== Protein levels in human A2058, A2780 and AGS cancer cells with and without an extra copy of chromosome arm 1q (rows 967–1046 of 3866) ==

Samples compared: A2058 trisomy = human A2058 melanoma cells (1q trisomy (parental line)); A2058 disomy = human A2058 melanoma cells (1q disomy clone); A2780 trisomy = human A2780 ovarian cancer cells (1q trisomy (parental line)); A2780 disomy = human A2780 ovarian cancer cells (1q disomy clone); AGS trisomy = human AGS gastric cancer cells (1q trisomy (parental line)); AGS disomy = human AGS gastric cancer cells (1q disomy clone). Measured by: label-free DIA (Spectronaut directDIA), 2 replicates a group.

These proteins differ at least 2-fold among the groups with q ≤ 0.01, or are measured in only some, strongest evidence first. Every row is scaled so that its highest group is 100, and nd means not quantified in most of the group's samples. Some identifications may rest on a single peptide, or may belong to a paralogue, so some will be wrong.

• ACTL8 – Actin-like protein 8 — A2058 trisomy = 100, A2058 disomy = 27, A2780 trisomy = 19, A2780 disomy = 19, AGS trisomy = 15, AGS disomy = 9
• ACSS2 – Acetyl-coenzyme A synthetase, cytoplasmic — A2058 trisomy = 37, A2058 disomy = 46, A2780 trisomy = 32, A2780 disomy = 27, AGS trisomy = 86, AGS disomy = 100
• FASN – Fatty acid synthase — A2058 trisomy = 57, A2058 disomy = 27, A2780 trisomy = 100, A2780 disomy = 99, AGS trisomy = 87, AGS disomy = 79
• NKX2-5 – Homeobox protein Nkx-2.5 — A2058 trisomy = 10, A2058 disomy = 11, A2780 trisomy = 100, A2780 disomy = 61, AGS trisomy = nd, AGS disomy = nd
• HSD17B8 – (3R)-3-hydroxyacyl-CoA dehydrogenase — A2058 trisomy = 77, A2058 disomy = 100, A2780 trisomy = 33, A2780 disomy = 52, AGS trisomy = 30, AGS disomy = 20
• DHCR24 – Delta(24)-sterol reductase — A2058 trisomy = 47, A2058 disomy = 34, A2780 trisomy = 17, A2780 disomy = 33, AGS trisomy = 90, AGS disomy = 100
• LSR – Lipolysis-stimulated lipoprotein receptor — A2058 trisomy = 54, A2058 disomy = 12, A2780 trisomy = 15, A2780 disomy = 25, AGS trisomy = 100, AGS disomy = 87
• KCNJ8 – ATP-sensitive inward rectifier potassium channel 8 — A2058 trisomy = 13, A2058 disomy = 15, A2780 trisomy = 9, A2780 disomy = 100, AGS trisomy = 13, AGS disomy = 20
• PIP4K2C – Phosphatidylinositol 5-phosphate 4-kinase type-2 gamma — A2058 trisomy = 34, A2058 disomy = 35, A2780 trisomy = 19, A2780 disomy = 32, AGS trisomy = 83, AGS disomy = 100
• MCUB – Calcium uniporter regulatory subunit MCUb, mitochondrial — A2058 trisomy = 13, A2058 disomy = 22, A2780 trisomy = 30, A2780 disomy = 32, AGS trisomy = 100, AGS disomy = 81
• IKBIP – Inhibitor of nuclear factor kappa-B kinase-interacting protein — A2058 trisomy = 52, A2058 disomy = 100, A2780 trisomy = 61, A2780 disomy = 76, AGS trisomy = 21, AGS disomy = 50
• VSNL1 – Visinin-like protein 1 — A2058 trisomy = 5, A2058 disomy = nd, A2780 trisomy = 5, A2780 disomy = nd, AGS trisomy = 100, AGS disomy = 75
• C7orf25 – UPF0415 protein C7orf25 — A2058 trisomy = 100, A2058 disomy = 94, A2780 trisomy = 88, A2780 disomy = 82, AGS trisomy = 25, AGS disomy = 24
• DKK1 – Dickkopf-related protein 1 — A2058 trisomy = 9, A2058 disomy = 54, A2780 trisomy = 39, A2780 disomy = 62, AGS trisomy = 100, AGS disomy = 67
• AHR – Aryl hydrocarbon receptor — A2058 trisomy = 56, A2058 disomy = 100, A2780 trisomy = 17, A2780 disomy = 6, AGS trisomy = 61, AGS disomy = 47
• IQGAP2 – Ras GTPase-activating-like protein IQGAP2 — A2058 trisomy = 10, A2058 disomy = 13, A2780 trisomy = 13, A2780 disomy = 17, AGS trisomy = 64, AGS disomy = 100
• PKN1 – Serine/threonine-protein kinase N1 — A2058 trisomy = 97, A2058 disomy = 100, A2780 trisomy = 44, A2780 disomy = 61, AGS trisomy = 39, AGS disomy = 29
• DNAJB4 – DnaJ homolog subfamily B member 4 — A2058 trisomy = 100, A2058 disomy = 99, A2780 trisomy = 57, A2780 disomy = 49, AGS trisomy = 21, AGS disomy = 27
• CYSRT1 – Cysteine-rich tail protein 1 — A2058 trisomy = 12, A2058 disomy = 100, A2780 trisomy = nd, A2780 disomy = nd, AGS trisomy = 96, AGS disomy = 100
• IGF1R – Insulin-like growth factor 1 receptor — A2058 trisomy = 36, A2058 disomy = 21, A2780 trisomy = 100, A2780 disomy = 76, AGS trisomy = 23, AGS disomy = 30
• MME – Neprilysin — A2058 trisomy = 68, A2058 disomy = 100, A2780 trisomy = 40, A2780 disomy = 10, AGS trisomy = 33, AGS disomy = 50
• GINS4 – DNA replication complex GINS protein SLD5 — A2058 trisomy = 46, A2058 disomy = 32, A2780 trisomy = 100, A2780 disomy = 85, AGS trisomy = 27, AGS disomy = 37
• RAB14 – Ras-related protein Rab-14 — A2058 trisomy = 58, A2058 disomy = 67, A2780 trisomy = 30, A2780 disomy = 32, AGS trisomy = 100, AGS disomy = 85
• ACOT8 – Acyl-coenzyme A thioesterase 8 — A2058 trisomy = 49, A2058 disomy = 61, A2780 trisomy = 19, A2780 disomy = 22, AGS trisomy = 100, AGS disomy = 84
• ID4 – DNA-binding protein inhibitor ID-4 — A2058 trisomy = 10, A2058 disomy = nd, A2780 trisomy = 100, A2780 disomy = 45, AGS trisomy = nd, AGS disomy = nd
• FBXO2 – F-box only protein 2 — A2058 trisomy = 9, A2058 disomy = 25, A2780 trisomy = 100, A2780 disomy = 72, AGS trisomy = nd, AGS disomy = nd
• GALNT2 – Polypeptide N-acetylgalactosaminyltransferase 2 — A2058 trisomy = 100, A2058 disomy = 49, A2780 trisomy = 39, A2780 disomy = 26, AGS trisomy = 60, AGS disomy = 53
• NCDN – Neurochondrin — A2058 trisomy = 80, A2058 disomy = 76, A2780 trisomy = 74, A2780 disomy = 100, AGS trisomy = 28, AGS disomy = 36
• ARID1B – AT-rich interactive domain-containing protein 1B — A2058 trisomy = 100, A2058 disomy = 63, A2780 trisomy = 18, A2780 disomy = 15, AGS trisomy = 76, AGS disomy = 68
• GALNT7 – N-acetylgalactosaminyltransferase 7 — A2058 trisomy = 34, A2058 disomy = 53, A2780 trisomy = 24, A2780 disomy = 32, AGS trisomy = 80, AGS disomy = 100
• ADPRHL1 – Inactive ADP-ribosyltransferase ARH2 — A2058 trisomy = nd, A2058 disomy = nd, A2780 trisomy = 7, A2780 disomy = 100, AGS trisomy = nd, AGS disomy = nd
• TMCC1 – Transmembrane and coiled-coil domains protein 1 — A2058 trisomy = 10, A2058 disomy = nd, A2780 trisomy = 33, A2780 disomy = nd, AGS trisomy = 69, AGS disomy = 100
• UGP2 – UTP--glucose-1-phosphate uridylyltransferase — A2058 trisomy = 45, A2058 disomy = 63, A2780 trisomy = 30, A2780 disomy = 33, AGS trisomy = 86, AGS disomy = 100
• MEAK7 – MTOR-associated protein MEAK7 — A2058 trisomy = 47, A2058 disomy = 82, A2780 trisomy = 23, A2780 disomy = 36, AGS trisomy = 79, AGS disomy = 100
• MAP3K1 – Mitogen-activated protein kinase kinase kinase 1 — A2058 trisomy = 43, A2058 disomy = 35, A2780 trisomy = 10, A2780 disomy = nd, AGS trisomy = 100, AGS disomy = 95
• LAMP2 – Lysosome-associated membrane glycoprotein 2 — A2058 trisomy = 100, A2058 disomy = 80, A2780 trisomy = 17, A2780 disomy = 26, AGS trisomy = 51, AGS disomy = 60
• SYTL1 – Synaptotagmin-like protein 1 — A2058 trisomy = nd, A2058 disomy = nd, A2780 trisomy = 9, A2780 disomy = nd, AGS trisomy = 50, AGS disomy = 100
• ACADM – Medium-chain specific acyl-CoA dehydrogenase, mitochondrial — A2058 trisomy = 100, A2058 disomy = 71, A2780 trisomy = 66, A2780 disomy = 65, AGS trisomy = 33, AGS disomy = 30
• FUT8 – Alpha-(1,6)-fucosyltransferase — A2058 trisomy = 29, A2058 disomy = 100, A2780 trisomy = 22, A2780 disomy = 30, AGS trisomy = 55, AGS disomy = 47
• ARNT – Aryl hydrocarbon receptor nuclear translocator — A2058 trisomy = 33, A2058 disomy = 22, A2780 trisomy = 100, A2780 disomy = 71, AGS trisomy = 73, AGS disomy = 49
• SKP2 – S-phase kinase-associated protein 2 — A2058 trisomy = 81, A2058 disomy = 59, A2780 trisomy = 100, A2780 disomy = 75, AGS trisomy = 27, AGS disomy = 30
• CNN3 – Calponin-3 — A2058 trisomy = 68, A2058 disomy = 28, A2780 trisomy = 39, A2780 disomy = 39, AGS trisomy = 92, AGS disomy = 100
• AKR1B10 – Aldo-keto reductase family 1 member B10 — A2058 trisomy = 26, A2058 disomy = 100, A2780 trisomy = 37, A2780 disomy = 45, AGS trisomy = 22, AGS disomy = 16
• SPART – Spartin — A2058 trisomy = 100, A2058 disomy = 94, A2780 trisomy = 11, A2780 disomy = 7, AGS trisomy = 21, AGS disomy = 16
• ACADVL – Very long-chain specific acyl-CoA dehydrogenase, mitochondrial — A2058 trisomy = 56, A2058 disomy = 100, A2780 trisomy = 29, A2780 disomy = 39, AGS trisomy = 70, AGS disomy = 80
• PKP2 – Plakophilin-2 — A2058 trisomy = 15, A2058 disomy = 7, A2780 trisomy = 8, A2780 disomy = 23, AGS trisomy = 99, AGS disomy = 100
• FHIP2A – FHF complex subunit HOOK interacting protein 2A — A2058 trisomy = 51, A2058 disomy = 42, A2780 trisomy = 24, A2780 disomy = 28, AGS trisomy = 100, AGS disomy = 79
• PLSCR3 – Phospholipid scramblase 3 — A2058 trisomy = 21, A2058 disomy = 58, A2780 trisomy = 8, A2780 disomy = 17, AGS trisomy = 69, AGS disomy = 100
• MGAT5 – Alpha-1,6-mannosylglycoprotein 6-beta-N-acetylglucosaminyltransferase A — A2058 trisomy = 52, A2058 disomy = 48, A2780 trisomy = 14, A2780 disomy = 14, AGS trisomy = 64, AGS disomy = 100
• LRRC58 – Leucine-rich repeat-containing protein 58 — A2058 trisomy = 19, A2058 disomy = 21, A2780 trisomy = 85, A2780 disomy = 100, AGS trisomy = 76, AGS disomy = 85
• ITPKA – Inositol-trisphosphate 3-kinase A — A2058 trisomy = 24, A2058 disomy = 16, A2780 trisomy = 89, A2780 disomy = 100, AGS trisomy = 48, AGS disomy = 53
• ENO2 – Gamma-enolase — A2058 trisomy = 96, A2058 disomy = 100, A2780 trisomy = 24, A2780 disomy = 52, AGS trisomy = 34, AGS disomy = 40
• MACROH2A2 – Core histone macro-H2A.2 — A2058 trisomy = 15, A2058 disomy = 15, A2780 trisomy = 100, A2780 disomy = 66, AGS trisomy = 23, AGS disomy = 20
• SMPDL3A – Cyclic GMP-AMP phosphodiesterase SMPDL3A — A2058 trisomy = 100, A2058 disomy = 39, A2780 trisomy = 19, A2780 disomy = 24, AGS trisomy = 22, AGS disomy = 12
• ANKH – Mineralization regulator ANKH — A2058 trisomy = 82, A2058 disomy = 100, A2780 trisomy = nd, A2780 disomy = 9, AGS trisomy = 15, AGS disomy = 15
• SLC2A6 – Solute carrier family 2, facilitated glucose transporter member 6 — A2058 trisomy = 52, A2058 disomy = 100, A2780 trisomy = 11, A2780 disomy = 24, AGS trisomy = nd, AGS disomy = nd
• ANKRD27 – Ankyrin repeat domain-containing protein 27 — A2058 trisomy = 29, A2058 disomy = 24, A2780 trisomy = 58, A2780 disomy = 58, AGS trisomy = 100, AGS disomy = 84
• ACYP1 – Acylphosphatase-1 — A2058 trisomy = 100, A2058 disomy = 77, A2780 trisomy = 94, A2780 disomy = 91, AGS trisomy = 31, AGS disomy = 34
• PLIN3 – Perilipin-3 — A2058 trisomy = 44, A2058 disomy = 56, A2780 trisomy = 27, A2780 disomy = 32, AGS trisomy = 78, AGS disomy = 100
• LDLR – Low-density lipoprotein receptor — A2058 trisomy = 21, A2058 disomy = 40, A2780 trisomy = 60, A2780 disomy = 71, AGS trisomy = 46, AGS disomy = 100
• SLC25A44 – Solute carrier family 25 member 44 — A2058 trisomy = 100, A2058 disomy = 58, A2780 trisomy = 34, A2780 disomy = 25, AGS trisomy = 30, AGS disomy = 16
• ABHD4 – (Lyso)-N-acylphosphatidylethanolamine lipase — A2058 trisomy = 22, A2058 disomy = 23, A2780 trisomy = 18, A2780 disomy = 22, AGS trisomy = 100, AGS disomy = 97
• FGFBP3 – Fibroblast growth factor-binding protein 3 — A2058 trisomy = 8, A2058 disomy = nd, A2780 trisomy = 26, A2780 disomy = 100, AGS trisomy = nd, AGS disomy = nd
• PRKCE – Protein kinase C epsilon type — A2058 trisomy = 100, A2058 disomy = 36, A2780 trisomy = 82, A2780 disomy = 77, AGS trisomy = 7, AGS disomy = nd
• HEBP1 – Heme-binding protein 1 — A2058 trisomy = 42, A2058 disomy = 48, A2780 trisomy = 87, A2780 disomy = 100, AGS trisomy = 30, AGS disomy = 28
• SLC29A2 – Equilibrative nucleoside transporter 2 — A2058 trisomy = 27, A2058 disomy = 18, A2780 trisomy = 100, A2780 disomy = 73, AGS trisomy = 48, AGS disomy = 33
• LIPT2 – Octanoyl-[acyl-carrier-protein]:protein N-octanoyltransferase LIPT2, mitochondrial — A2058 trisomy = nd, A2058 disomy = nd, A2780 trisomy = 76, A2780 disomy = 100, AGS trisomy = 12, AGS disomy = nd
• MICAL3 – [F-actin]-monooxygenase MICAL3 — A2058 trisomy = 63, A2058 disomy = 55, A2780 trisomy = 32, A2780 disomy = 27, AGS trisomy = 100, AGS disomy = 96
• TTC39A – Tetratricopeptide repeat protein 39A — A2058 trisomy = nd, A2058 disomy = 13, A2780 trisomy = 100, A2780 disomy = 83, AGS trisomy = nd, AGS disomy = nd
• GCAT – 2-amino-3-ketobutyrate coenzyme A ligase, mitochondrial — A2058 trisomy = 100, A2058 disomy = 42, A2780 trisomy = 67, A2780 disomy = 69, AGS trisomy = 10, AGS disomy = 31
• RRAS – Ras-related protein R-Ras — A2058 trisomy = 23, A2058 disomy = 53, A2780 trisomy = 100, A2780 disomy = 96, AGS trisomy = 64, AGS disomy = 95
• MBOAT7 – Membrane-bound acylglycerophosphatidylinositol O-acyltransferase MBOAT7 — A2058 trisomy = 48, A2058 disomy = 79, A2780 trisomy = 20, A2780 disomy = 18, AGS trisomy = 93, AGS disomy = 100
• CKB – Creatine kinase B-type — A2058 trisomy = 16, A2058 disomy = 28, A2780 trisomy = 72, A2780 disomy = 100, AGS trisomy = 33, AGS disomy = 29
• CPNE7 – Copine-7 — A2058 trisomy = nd, A2058 disomy = nd, A2780 trisomy = 87, A2780 disomy = 100, AGS trisomy = 11, AGS disomy = 31
• DLGAP4 – Disks large-associated protein 4 — A2058 trisomy = 31, A2058 disomy = 31, A2780 trisomy = 25, A2780 disomy = 26, AGS trisomy = 90, AGS disomy = 100
• BZW2 – eIF5-mimic protein 1 — A2058 trisomy = 100, A2058 disomy = 51, A2780 trisomy = 49, A2780 disomy = 42, AGS trisomy = 30, AGS disomy = 30
• PCDHGC3 – Protocadherin gamma-C3 — A2058 trisomy = 100, A2058 disomy = 79, A2780 trisomy = 94, A2780 disomy = 60, AGS trisomy = 10, AGS disomy = 17
• NUP210 – Nuclear pore membrane glycoprotein 210 — A2058 trisomy = 13, A2058 disomy = 14, A2780 trisomy = 100, A2780 disomy = 72, AGS trisomy = 23, AGS disomy = 14
• MAFF – Transcription factor MafF — A2058 trisomy = 46, A2058 disomy = 100, A2780 trisomy = 30, A2780 disomy = 39, AGS trisomy = 24, AGS disomy = 28
• PFAS – Phosphoribosylformylglycinamidine synthase — A2058 trisomy = 63, A2058 disomy = 57, A2780 trisomy = 91, A2780 disomy = 100, AGS trisomy = 26, AGS disomy = 25